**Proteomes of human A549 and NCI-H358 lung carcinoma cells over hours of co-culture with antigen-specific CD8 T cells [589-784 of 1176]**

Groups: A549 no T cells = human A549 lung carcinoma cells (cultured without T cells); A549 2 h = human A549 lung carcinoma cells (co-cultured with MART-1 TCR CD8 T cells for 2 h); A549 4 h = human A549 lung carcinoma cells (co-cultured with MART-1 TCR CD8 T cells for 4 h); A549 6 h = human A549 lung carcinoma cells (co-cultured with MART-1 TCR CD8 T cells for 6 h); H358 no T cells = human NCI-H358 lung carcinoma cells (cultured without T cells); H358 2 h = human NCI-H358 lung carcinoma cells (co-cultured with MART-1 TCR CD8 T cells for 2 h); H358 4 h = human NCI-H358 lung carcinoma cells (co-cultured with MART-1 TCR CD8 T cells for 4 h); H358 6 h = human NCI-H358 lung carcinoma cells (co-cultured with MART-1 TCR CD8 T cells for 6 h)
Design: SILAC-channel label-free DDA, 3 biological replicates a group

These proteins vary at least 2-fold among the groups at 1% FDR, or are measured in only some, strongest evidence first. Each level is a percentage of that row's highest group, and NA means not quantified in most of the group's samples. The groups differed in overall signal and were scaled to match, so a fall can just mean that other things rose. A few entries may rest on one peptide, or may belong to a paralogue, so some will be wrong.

| gene | accession | protein | A549 no T cells | A549 2 h | A549 4 h | A549 6 h | H358 no T cells | H358 2 h | H358 4 h | H358 6 h |
| --- | --- | --- | --- | --- | --- | --- | --- | --- | --- | --- |
| MRPL43 | Q8N983 | Large ribosomal subunit protein mL43 | 31 | 19 | 24 | 23 | 100 | 44 | 77 | 99 |
| CCDC124 | Q96CT7 | Coiled-coil domain-containing protein 124 | 100 | 48 | 55 | 50 | 23 | 16 | 14 | 39 |
| SIN3A | Q96ST3 | Paired amphipathic helix protein Sin3a | 53 | 23 | 28 | 8 | 100 | 20 | 72 | 64 |
| GNL3 | Q9BVP2 | Guanine nucleotide-binding protein-like 3 | 27 | 77 | 77 | 100 | NA | 38 | 21 | 18 |
| ACBD5 | Q5T8D3 | Acyl-CoA-binding domain-containing protein 5 | 100 | 51 | 55 | 45 | 10 | 20 | 27 | 25 |
| ARF1 | P84077 | ADP-ribosylation factor 1 | 86 | 69 | 66 | 100 | 26 | 48 | 25 | 28 |
| ENY2 | Q9NPA8 | Transcription and mRNA export factor ENY2 | 28 | 14 | 20 | 17 | 59 | 51 | 74 | 100 |
| FAM98A | Q8NCA5 | Protein FAM98A | 56 | 100 | 90 | 96 | 30 | 41 | 37 | 12 |
| RPL34 | P49207 | Large ribosomal subunit protein eL34 | 72 | 95 | 95 | 100 | 37 | 38 | 11 | 17 |
| NPTN | Q9Y639 | Neuroplastin | 47 | 54 | 32 | 22 | 100 | 56 | 73 | 95 |
| NLN | Q9BYT8 | Neurolysin, mitochondrial | 81 | 82 | 58 | 100 | 19 | 28 | 31 | 11 |
| RBBP4 | Q09028 | Histone-binding protein RBBP4 | 26 | 27 | 29 | 23 | 92 | 56 | 84 | 100 |
| TARS1 | P26639 | Threonine--tRNA ligase 1, cytoplasmic | 76 | 100 | 87 | 100 | 16 | 47 | 38 | 36 |
| HSD17B11 | Q8NBQ5 | Estradiol 17-beta-dehydrogenase 11 | 43 | 77 | 89 | 100 | 13 | 21 | 13 | 27 |
| RBM15 | Q96T37 | RNA-binding protein 15 | NA | 31 | 14 | 10 | 100 | 90 | 56 | 27 |
| CPT2 | P23786 | Carnitine O-palmitoyltransferase 2, mitochondrial | 16 | 33 | 25 | 22 | 98 | 79 | 100 | 61 |
| CD47 | Q08722 | Leukocyte surface antigen CD47 | 20 | 18 | 17 | 20 | 100 | 52 | 62 | 72 |
| DAG1 | Q14118 | Dystroglycan 1 | 11 | 25 | 25 | 20 | 100 | 27 | 45 | 71 |
| TACC1 | O75410 | Transforming acidic coiled-coil-containing protein 1 | 27 | 100 | 70 | 68 | NA | NA | NA | 9 |
| NUP54 | Q7Z3B4 | Nucleoporin p54 | 36 | 14 | 27 | 36 | 97 | 65 | 86 | 100 |
| AGR2 | O95994 | Anterior gradient protein 2 homolog | 100 | 88 | 85 | 86 | 44 | 33 | 35 | 54 |
| WASHC4 | Q2M389 | WASH complex subunit 4 | 31 | 100 | 53 | 43 | NA | 11 | NA | NA |
| SRSF9 | Q13242 | Serine/arginine-rich splicing factor 9 | 45 | 29 | 34 | 26 | 100 | 82 | 81 | 98 |
| EIF4A1 | P60842 | Eukaryotic initiation factor 4A-I | 100 | 84 | 78 | 89 | 41 | 54 | 49 | 39 |
| RAB5C | P51148 | Ras-related protein Rab-5C | 86 | 91 | 92 | 100 | 32 | 53 | 45 | 26 |
| DDX3X | O00571 | ATP-dependent RNA helicase DDX3X | 100 | 98 | 89 | 89 | 53 | 60 | 22 | 27 |
| PGRMC2 | O15173 | Membrane-associated progesterone receptor component 2 | 35 | 26 | 32 | 26 | 63 | 49 | 63 | 100 |
| SNU13 | P55769 | NHP2-like protein 1 | 32 | 27 | 24 | 15 | 100 | 35 | 59 | 68 |
| RPL13A | P40429 | Large ribosomal subunit protein uL13 | 51 | 69 | 55 | 85 | 100 | 87 | 12 | 23 |
| NSUN2 | Q08J23 | RNA cytosine C(5)-methyltransferase NSUN2 | 38 | 26 | 42 | 35 | 84 | 100 | 93 | 57 |
| RAP2B | P61225 | Ras-related protein Rap-2b | 14 | 11 | 22 | 13 | 73 | NA | 52 | 100 |
| RCC1 | P18754 | Regulator of chromosome condensation | 33 | 34 | 34 | 33 | 91 | 100 | 77 | 74 |
| CPT1A | P50416 | Carnitine O-palmitoyltransferase 1, liver isoform | 76 | 50 | 100 | 80 | 69 | 24 | 47 | 10 |
| HSF1 | Q00613 | Heat shock factor protein 1 | NA | NA | 11 | 14 | 57 | NA | 28 | 100 |
| SNRPA1 | P09661 | U2 small nuclear ribonucleoprotein A' | 27 | 26 | 23 | 30 | 100 | 63 | 74 | 83 |
| RAB18 | Q9NP72 | Ras-related protein Rab-18 | 82 | 75 | 100 | 100 | 20 | 21 | 19 | 17 |
| GCN1 | Q92616 | Stalled ribosome sensor GCN1 | 84 | 85 | 71 | 100 | 27 | 67 | 34 | 12 |
| YLPM1 | P49750 | YLP motif-containing protein 1 | 37 | 22 | 27 | 32 | 95 | 51 | 56 | 100 |
| CPD | O75976 | Carboxypeptidase D | 69 | 91 | 46 | 18 | 68 | 85 | 96 | 100 |
| PSMD5 | Q16401 | 26S proteasome non-ATPase regulatory subunit 5 | 25 | 50 | 39 | 31 | 83 | 94 | 100 | 62 |
| NMT1 | P30419 | Glycylpeptide N-tetradecanoyltransferase 1 | 68 | 72 | 100 | 75 | 47 | 23 | 15 | 12 |
| HDGFL2 | Q7Z4V5 | Hepatoma-derived growth factor-related protein 2 | 14 | 65 | 48 | 62 | 24 | 89 | 71 | 100 |
| MYG1 | Q9HB07 | MYG1 exonuclease | 76 | 100 | 81 | 81 | 14 | 29 | 22 | 46 |
| SUCLG2 | Q96I99 | Succinate--CoA ligase [GDP-forming] subunit beta, mitochondrial | 40 | 43 | 48 | 33 | 82 | 69 | 100 | 66 |
| GLOD4 | Q9HC38 | Glyoxalase domain-containing protein 4 | 94 | 96 | 100 | 86 | 37 | 15 | 39 | 72 |
| TPR | P12270 | Nucleoprotein TPR | 42 | 33 | 30 | 29 | 69 | 47 | 64 | 100 |
| RHEB | Q15382 | GTP-binding protein Rheb | 95 | 62 | 10 | 100 | 17 | 51 | 25 | 18 |
| EPRS1 | P07814 | Bifunctional glutamate/proline--tRNA ligase | 82 | 93 | 84 | 100 | 29 | 55 | 53 | 25 |
| RPL27A | P46776 | Large ribosomal subunit protein uL15 | 62 | 84 | 76 | 100 | 78 | 52 | 17 | 25 |
| MED13 | Q9UHV7 | Mediator of RNA polymerase II transcription subunit 13 | 24 | NA | NA | 17 | 100 | NA | NA | NA |
| B4GALT1 | P15291 | Beta-1,4-galactosyltransferase 1 | NA | 39 | 100 | 42 | 16 | 22 | 15 | 12 |
| LSM3 | P62310 | U6 snRNA-associated Sm-like protein LSm3 | 31 | 21 | 33 | 25 | 92 | 69 | 62 | 100 |
| SHMT2 | P34897 | Serine hydroxymethyltransferase, mitochondrial | 30 | 27 | 29 | 27 | 87 | 100 | 83 | 76 |
| LRBA | P50851 | Lipopolysaccharide-responsive and beige-like anchor protein | 32 | 15 | 28 | 17 | 80 | 100 | 97 | 79 |
| TRAPPC3 | O43617 | Trafficking protein particle complex subunit 3 | 34 | 18 | 16 | 15 | 69 | 60 | 98 | 100 |
| RANGAP1 | P46060 | Ran GTPase-activating protein 1 | 33 | 27 | 38 | 24 | 78 | 63 | 57 | 100 |
| SF3A3 | Q12874 | Splicing factor 3A subunit 3 | 35 | 29 | 35 | 28 | 62 | 46 | 56 | 100 |
| MAVS | Q7Z434 | Mitochondrial antiviral-signaling protein | 78 | 89 | 100 | 78 | 24 | 32 | 31 | 36 |
| CRABP2 | P29373 | Cellular retinoic acid-binding protein 2 | NA | NA | NA | NA | 73 | 64 | 53 | 100 |
| RPL23 | P62829 | Large ribosomal subunit protein uL14 | 100 | 98 | 84 | 100 | 52 | 67 | 43 | 28 |
| KIF16B | Q96L93 | Kinesin-like protein KIF16B | NA | NA | NA | 100 | NA | NA | 10 | NA |
| TAGLN2 | P37802 | Transgelin-2 | 44 | 36 | 32 | 34 | 78 | 62 | 58 | 100 |
| PNPT1 | Q8TCS8 | Polyribonucleotide nucleotidyltransferase 1, mitochondrial | 64 | 100 | 88 | 79 | 11 | 27 | 50 | 16 |
| PAFAH1B2 | P68402 | Platelet-activating factor acetylhydrolase IB subunit alpha2 | 34 | 33 | 27 | 35 | 56 | 71 | 52 | 100 |
| SERPINH1 | P50454 | Serpin H1 | 42 | 40 | 36 | 40 | 82 | 100 | 97 | 81 |
| HSPB1 | P04792 | Heat shock protein beta-1 | 45 | 27 | 31 | 30 | 62 | 59 | 59 | 100 |
| CFDP1 | Q9UEE9 | Craniofacial development protein 1 | NA | 30 | 21 | 11 | 63 | 34 | 47 | 100 |
| NUCB2 | P80303 | Nucleobindin-2 | 100 | 57 | 59 | 56 | 24 | 11 | 19 | 41 |
| LETM1 | O95202 | Mitochondrial proton/calcium exchanger protein | 54 | 36 | 47 | 48 | 90 | 88 | 100 | 91 |
| RRP8 | O43159 | Ribosomal RNA-processing protein 8 | 82 | 100 | 94 | 96 | 19 | 12 | 29 | NA |
| NRDC | O43847 | Nardilysin | 59 | 52 | 100 | 79 | 25 | 34 | 32 | 21 |
| CHD4 | Q14839 | Chromodomain-helicase-DNA-binding protein 4 | 22 | 28 | 42 | 29 | 52 | 100 | 86 | 47 |
| PFDN2 | Q9UHV9 | Prefoldin subunit 2 | 28 | 18 | 22 | 34 | 78 | 73 | 61 | 100 |
| PPM1G | O15355 | Protein phosphatase 1G | 32 | 28 | 28 | 32 | 100 | 39 | 69 | 89 |
| PSMA2 | P25787 | Proteasome subunit alpha type-2 | 54 | 100 | 94 | 67 | 30 | 46 | 46 | 14 |
| VASP | P50552 | Vasodilator-stimulated phosphoprotein | 100 | 52 | 59 | 71 | 25 | 24 | 18 | 37 |
| GLA | P06280 | Alpha-galactosidase A | 63 | 45 | 100 | 59 | 27 | 11 | 17 | 47 |
| PREB | Q9HCU5 | Guanine nucleotide-exchange factor SEC12 | 32 | 100 | 84 | 99 | 15 | 47 | 38 | NA |
| TMEM109 | Q9BVC6 | Voltage-gated monoatomic cation channel TMEM109 | 30 | 25 | 33 | 40 | 100 | 61 | 60 | 73 |
| SLMAP | Q14BN4 | Sarcolemmal membrane-associated protein | NA | 12 | NA | 15 | 100 | 75 | 71 | 62 |
| ACAP1 | Q15027 | Arf-GAP with coiled-coil, ANK repeat and PH domain-containing protein 1 | NA | 20 | 15 | 13 | 72 | 45 | 82 | 100 |
| RAP1B/RAP1BL | P61224 | Ras-related protein Rap-1b | 83 | 97 | 69 | 100 | 22 | 43 | 61 | 45 |
| SCP2 | P22307 | Sterol carrier protein 2 | 27 | 35 | 38 | 32 | 66 | 49 | 53 | 100 |
| RBM8A | Q9Y5S9 | RNA-binding protein 8A | 27 | 25 | 34 | 29 | 63 | 61 | 53 | 100 |
| TACC2 | O95359 | Transforming acidic coiled-coil-containing protein 2 | 77 | 100 | 74 | 66 | NA | NA | NA | 15 |
| UBL4A | P11441 | Ubiquitin-like protein 4A | 21 | 15 | NA | 15 | 100 | 50 | 56 | 41 |
| NDUFV1 | P49821 | NADH dehydrogenase [ubiquinone] flavoprotein 1, mitochondrial | 82 | 100 | 79 | 95 | 21 | 37 | 67 | 23 |
| PDLIM5 | Q96HC4 | PDZ and LIM domain protein 5 | 97 | 100 | 84 | 78 | 27 | 66 | 52 | 53 |
| ISG15 | P05161 | Ubiquitin-like protein ISG15 | NA | NA | NA | NA | 45 | 100 | 18 | 23 |
| TRAM1 | Q15629 | Translocating chain-associated membrane protein 1 | 100 | 89 | 84 | 97 | NA | 26 | NA | NA |
| PLBD2 | Q8NHP8 | Putative phospholipase B-like 2 | 90 | 100 | 75 | 63 | NA | 22 | 15 | NA |
| EIF4E | P06730 | Eukaryotic translation initiation factor 4E | 25 | 15 | 23 | 32 | 30 | 40 | 54 | 100 |
| CBX3 | Q13185 | Chromobox protein homolog 3 | 33 | 35 | 37 | 30 | 76 | 41 | 68 | 100 |
| PTK2 | Q05397 | Focal adhesion kinase 1 | 100 | 95 | 63 | 96 | NA | 45 | 13 | 29 |
| GMPS | P49915 | GMP synthase [glutamine-hydrolyzing] | 98 | 100 | 93 | 85 | 45 | 47 | 73 | 28 |
| A0A1W2PNV4 | A0A1W2PNV4 | Actin-related protein 2/3 complex subunit 1A | 71 | 100 | 91 | 88 | 42 | 46 | 40 | 25 |
| LSM6 | P62312 | U6 snRNA-associated Sm-like protein LSm6 | 25 | 16 | 28 | 18 | 84 | 62 | 95 | 100 |
| NDUFB3 | O43676 | NADH dehydrogenase [ubiquinone] 1 beta subcomplex subunit 3 | 100 | 71 | 78 | 71 | 24 | NA | 26 | 14 |
| PRNP | P04156 | Major prion protein | 93 | 100 | 37 | 24 | 30 | 15 | 16 | NA |
| PARP4 | Q9UKK3 | Protein mono-ADP-ribosyltransferase PARP4 | 100 | 88 | 91 | 56 | NA | 13 | NA | NA |
| MCCC1 | Q96RQ3 | Methylcrotonoyl-CoA carboxylase subunit alpha, mitochondrial | 21 | 15 | 24 | 24 | 57 | 83 | 100 | 61 |
| ME1 | P48163 | NADP-dependent malic enzyme | 77 | 67 | 86 | 100 | 13 | 83 | 32 | 25 |
| QARS1 | P47897 | Glutamine--tRNA ligase | 77 | 96 | 79 | 100 | 32 | 46 | 37 | 25 |
| H2AZ2/H2AZ1 | Q71UI9 | Histone H2A.V | 35 | 40 | 46 | 42 | 100 | 87 | 89 | 80 |
| ARPC4 | P59998 | Actin-related protein 2/3 complex subunit 4 | 100 | 63 | 71 | 96 | 23 | 76 | 61 | 34 |
| DOCK5 | Q9H7D0 | Dedicator of cytokinesis protein 5 | 34 | 86 | 25 | 100 | 18 | NA | NA | NA |
| AP2S1 | P53680 | AP-2 complex subunit sigma | 49 | 100 | 62 | 86 | NA | 15 | 26 | NA |
| PPP6C | O00743 | Serine/threonine-protein phosphatase 6 catalytic subunit | NA | 12 | 24 | 100 | NA | NA | NA | NA |
| UQCRB | P14927 | Cytochrome b-c1 complex subunit 7 | 96 | 100 | 94 | 95 | 17 | 32 | 32 | 65 |
| SSBP1 | Q04837 | Single-stranded DNA-binding protein, mitochondrial | 39 | 35 | 41 | 41 | 82 | 59 | 62 | 100 |
| PTPN11 | Q06124 | Tyrosine-protein phosphatase non-receptor type 11 | 67 | 77 | 94 | 100 | 17 | 86 | 32 | 20 |
| PGAM1 | P18669 | Phosphoglycerate mutase 1 | 92 | 99 | 95 | 100 | 33 | 50 | 54 | 45 |
| COX7A2 | P14406 | Cytochrome c oxidase subunit 7A2, mitochondrial | 84 | 71 | 100 | 98 | 49 | 27 | 45 | 47 |
| COPS2 | P61201 | COP9 signalosome complex subunit 2 | 26 | 28 | 20 | 29 | 50 | 100 | 92 | 53 |
| SEPHS1 | P49903 | Selenide, water dikinase 1 | 28 | 24 | 37 | 30 | 29 | 47 | 32 | 100 |
| CARS1 | P49589 | Cysteine--tRNA ligase, cytoplasmic | 98 | 78 | 67 | 100 | 13 | 32 | 41 | 18 |
| RPS11 | P62280 | Small ribosomal subunit protein uS17 | 87 | 91 | 66 | 100 | 56 | 48 | 24 | 14 |
| RPS24 | P62847 | Small ribosomal subunit protein eS24 | 64 | 77 | 58 | 100 | 38 | 31 | 18 | 17 |
| NT5DC3 | Q86UY8 | 5'-nucleotidase domain-containing protein 3 | NA | 100 | 63 | 24 | NA | NA | NA | NA |
| GRN | P28799 | Progranulin | 84 | 32 | 39 | 15 | 100 | 84 | 66 | 91 |
| TXN | P10599 | Thioredoxin | 90 | 100 | 82 | 78 | 44 | 26 | 36 | 59 |
| GALNT2 | Q10471 | Polypeptide N-acetylgalactosaminyltransferase 2 | 55 | 100 | 59 | 76 | 23 | 27 | 30 | 23 |
| MYH9 | P35579 | Myosin-9 | 57 | 51 | 47 | 48 | 100 | 85 | 96 | 95 |
| SRSF10 | O75494 | Serine/arginine-rich splicing factor 10 | 39 | 26 | 30 | 32 | 75 | 78 | 64 | 100 |
| DARS2 | Q6PI48 | Aspartate--tRNA ligase, mitochondrial | 91 | 100 | 88 | 92 | 21 | 54 | 60 | 23 |
| KGD4 | P82909 | Alpha-ketoglutarate dehydrogenase component 4 | 100 | 73 | 54 | 61 | 33 | 19 | 40 | 44 |
| DNASE2 | O00115 | Deoxyribonuclease-2-alpha | 44 | 20 | 28 | 42 | 82 | 66 | 77 | 100 |
| SF1 | Q15637 | Splicing factor 1 | 37 | 27 | 29 | 27 | 72 | 53 | 55 | 100 |
| LUC7L2 | Q9Y383 | Putative RNA-binding protein Luc7-like 2 | 29 | 30 | 31 | 26 | 78 | 59 | 75 | 100 |
| RARS1 | P54136 | Arginine--tRNA ligase, cytoplasmic | 72 | 84 | 87 | 100 | 35 | 52 | 42 | 23 |
| MRPS31 | Q92665 | Small ribosomal subunit protein mS31 | 35 | 18 | 14 | 26 | 56 | 66 | 71 | 100 |
| HSP90B1 | P14625 | Endoplasmin | 50 | 44 | 48 | 44 | 100 | 62 | 71 | 100 |
| FKBP10 | Q96AY3 | Peptidyl-prolyl cis-trans isomerase FKBP10 | 23 | 25 | 19 | 27 | 46 | 46 | 50 | 100 |
| ALYREF | Q86V81 | THO complex subunit 4 | 29 | 31 | 37 | 32 | 68 | 63 | 76 | 100 |
| STRAP | Q9Y3F4 | Serine-threonine kinase receptor-associated protein | 44 | 100 | 82 | 78 | 23 | 46 | 24 | 26 |
| PFDN5 | Q99471 | Prefoldin subunit 5 | 27 | 24 | 39 | 33 | 50 | 64 | 56 | 100 |
| SON | P18583 | Protein SON | 91 | 98 | 89 | 100 | NA | 73 | 97 | 16 |
| MT-ND1 | P03886 | NADH-ubiquinone oxidoreductase chain 1 | NA | 100 | 48 | 85 | 14 | NA | 24 | NA |
| TRMT1L | Q7Z2T5 | tRNA (guanine(27)-N(2))-dimethyltransferase | 38 | 39 | 100 | 100 | 20 | 27 | 38 | 16 |
| NOP16 | Q9Y3C1 | Nucleolar protein 16 | 51 | 40 | 46 | 18 | 79 | 39 | 81 | 100 |
| STK24 | Q9Y6E0 | Serine/threonine-protein kinase 24 | 22 | 19 | 26 | 22 | 61 | 77 | 41 | 100 |
| PSAP | P07602 | Prosaposin | 58 | 51 | 42 | 33 | 100 | 59 | 58 | 91 |
| MTX1 | Q13505 | Metaxin-1 | 100 | 89 | 45 | 56 | 55 | 25 | 14 | 18 |
| PDCD5 | O14737 | Programmed cell death protein 5 | 100 | 99 | 74 | 81 | 50 | 26 | 29 | 68 |
| PDIA6 | Q15084 | Protein disulfide-isomerase A6 | 51 | 39 | 32 | 40 | 81 | 46 | 63 | 100 |
| PRXL2A | Q9BRX8 | Peroxiredoxin-like 2A | 66 | 100 | 68 | 92 | 14 | 19 | 16 | 19 |
| ARPC1B | O15143 | Actin-related protein 2/3 complex subunit 1B | 73 | 100 | 79 | 84 | 35 | 62 | 47 | 25 |
| ZPR1 | O75312 | Zinc finger protein ZPR1 | 34 | 16 | 24 | 20 | 45 | 35 | 29 | 100 |
| CELF1 | Q92879 | CUGBP Elav-like family member 1 | 13 | 86 | 100 | 85 | NA | 20 | 82 | NA |
| LAMB1 | P07942 | Laminin subunit beta-1 | 42 | 100 | 46 | 17 | 23 | 29 | 14 | NA |
| DNAAF5 | Q86Y56 | Dynein axonemal assembly factor 5 | 86 | 100 | 58 | 56 | NA | 19 | 17 | NA |
| STIM1 | Q13586 | Stromal interaction molecule 1 | 90 | 100 | 83 | 74 | 27 | 20 | 35 | 48 |
| DNAJC7 | Q99615 | DnaJ homolog subfamily C member 7 | 60 | 100 | 60 | 61 | 22 | 22 | 30 | 16 |
| SNAP23 | O00161 | Synaptosomal-associated protein 23 | 26 | 25 | 16 | 19 | 65 | 52 | 44 | 100 |
| SLC25A11 | Q02978 | Mitochondrial 2-oxoglutarate/malate carrier protein | 56 | 84 | 79 | 100 | 28 | 30 | 31 | 17 |
| FUBP1 | Q96AE4 | Far upstream element-binding protein 1 | 41 | 35 | 43 | 38 | 84 | 41 | 65 | 100 |
| PSMA4 | P25789 | Proteasome subunit alpha type-4 | 76 | 74 | 100 | 93 | 23 | 39 | 56 | 30 |
| TWF1 | Q12792 | Twinfilin-1 | 75 | 100 | 65 | 95 | 35 | 46 | 41 | 35 |
| CDC42BPB | Q9Y5S2 | Serine/threonine-protein kinase MRCK beta | 96 | 100 | 89 | 85 | NA | 47 | 17 | NA |
| ABR | Q12979 | Active breakpoint cluster region-related protein | 84 | 100 | 43 | 51 | NA | 15 | 16 | NA |
| CLPTM1 | O96005 | Putative lipid scramblase CLPTM1 | 76 | 78 | 100 | 89 | 33 | 24 | 49 | 20 |
| PSMB3 | P49720 | Proteasome subunit beta type-3 | 98 | 92 | 99 | 100 | 54 | 32 | 29 | 22 |
| MBOAT7 | Q96N66 | Membrane-bound acylglycerophosphatidylinositol O-acyltransferase MBOAT7 | 78 | 67 | 75 | 100 | 16 | 35 | 22 | NA |
| CCT6A | P40227 | T-complex protein 1 subunit zeta | 100 | 98 | 92 | 99 | 44 | 59 | 56 | 42 |
| RPL30 | P62888 | Large ribosomal subunit protein eL30 | 71 | 99 | 95 | 100 | 60 | 32 | 44 | 43 |
| PSMD12 | O00232 | 26S proteasome non-ATPase regulatory subunit 12 | 88 | 100 | 93 | 98 | 20 | 48 | 58 | 32 |
| CEBPZ | Q03701 | CCAAT/enhancer-binding protein zeta | 70 | 87 | 80 | 100 | 35 | 71 | 17 | 34 |
| PSMA6 | P60900 | Proteasome subunit alpha type-6 | 89 | 84 | 76 | 100 | 40 | 48 | 46 | 32 |
| RANBP1 | P43487 | Ran-specific GTPase-activating protein | 50 | 50 | 21 | 32 | 53 | 74 | 72 | 100 |
| EDC4 | Q6P2E9 | Enhancer of mRNA-decapping protein 4 | 33 | 34 | 32 | 22 | 53 | 63 | 100 | 49 |
| FARSB | Q9NSD9 | Phenylalanine--tRNA ligase beta subunit | 91 | 87 | 78 | 100 | 38 | 43 | 27 | 21 |
| SUPT16H | Q9Y5B9 | FACT complex subunit SPT16 | 31 | 33 | 33 | 35 | 76 | 91 | 100 | 49 |
| VAPA | Q9P0L0 | Vesicle-associated membrane protein-associated protein A | 37 | 33 | 36 | 34 | 96 | 69 | 71 | 100 |
| PSMC5 | P62195 | 26S proteasome regulatory subunit 8 | 63 | 85 | 75 | 100 | 37 | 63 | 65 | 25 |
| NAMPT | P43490 | Nicotinamide phosphoribosyltransferase | 100 | 94 | 89 | 94 | 58 | 60 | 38 | 42 |
| ADAM10 | O14672 | Disintegrin and metalloproteinase domain-containing protein 10 | 100 | 72 | 69 | 46 | NA | 18 | 22 | NA |
| MLPH | Q9BV36 | Melanophilin | 76 | 100 | 82 | 51 | NA | 18 | NA | NA |
| RPL39P5/RPL39 | Q59GN2 | Putative ribosomal protein eL39-like 5 | 100 | 97 | 52 | 74 | 58 | 71 | 38 | 20 |
| MT1F | P04733 | Metallothionein-1F | 23 | 27 | 22 | 20 | 63 | 88 | 48 | 100 |
| TBL2 | Q9Y4P3 | Transducin beta-like protein 2 | 66 | 61 | 69 | 100 | 59 | 24 | 19 | 18 |
| IRF2BP2 | Q7Z5L9 | Interferon regulatory factor 2-binding protein 2 | 40 | 30 | 34 | 18 | 56 | 46 | 59 | 100 |
| EPS15L1 | Q9UBC2 | Epidermal growth factor receptor substrate 15-like 1 | 100 | 72 | 96 | 74 | 59 | 21 | 16 | 56 |
| EIF3B | P55884 | Eukaryotic translation initiation factor 3 subunit B | 96 | 84 | 100 | 92 | 43 | 49 | 56 | 39 |
| RPL18A | Q02543 | Large ribosomal subunit protein eL20 | 25 | 100 | 72 | 75 | 79 | 54 | 33 | 26 |
| LARP1 | Q6PKG0 | La-related protein 1 | 49 | 87 | 100 | 89 | 52 | 21 | 49 | 40 |
| MYO1E | Q12965 | Unconventional myosin-Ie | 57 | 90 | 54 | 100 | NA | 9 | NA | NA |
| JPT1 | Q9UK76 | Jupiter microtubule associated homolog 1 | 40 | 35 | 29 | 31 | 100 | 76 | 76 | 94 |
| CPNE1 | Q99829 | Copine-1 | NA | 24 | 26 | 25 | 55 | 100 | 51 | 76 |
| RPL37A | P61513 | Large ribosomal subunit protein eL43 | 37 | 76 | 48 | 100 | NA | 22 | 32 | 16 |
| COPG1 | Q9Y678 | Coatomer subunit gamma-1 | 100 | 88 | 62 | 85 | 42 | 44 | 36 | 29 |
| ATIC | P31939 | Bifunctional purine biosynthesis protein ATIC | 94 | 98 | 85 | 100 | 35 | 64 | 46 | 44 |
| AP2B1 | P63010 | AP-2 complex subunit beta | 86 | 84 | 100 | 88 | 44 | 57 | 40 | 34 |
| PHB2 | Q99623 | Prohibitin-2 | 84 | 77 | 100 | 93 | 58 | 65 | 63 | 33 |
| ACOX1 | Q15067 | Peroxisomal acyl-coenzyme A oxidase 1 | 100 | 98 | 72 | 72 | 54 | 75 | 66 | 19 |
| S100A10 | P60903 | Protein S100-A10 | 37 | 42 | 45 | 46 | 100 | 72 | 78 | 97 |
| INA | Q16352 | Alpha-internexin | 100 | 21 | 45 | 23 | NA | NA | NA | NA |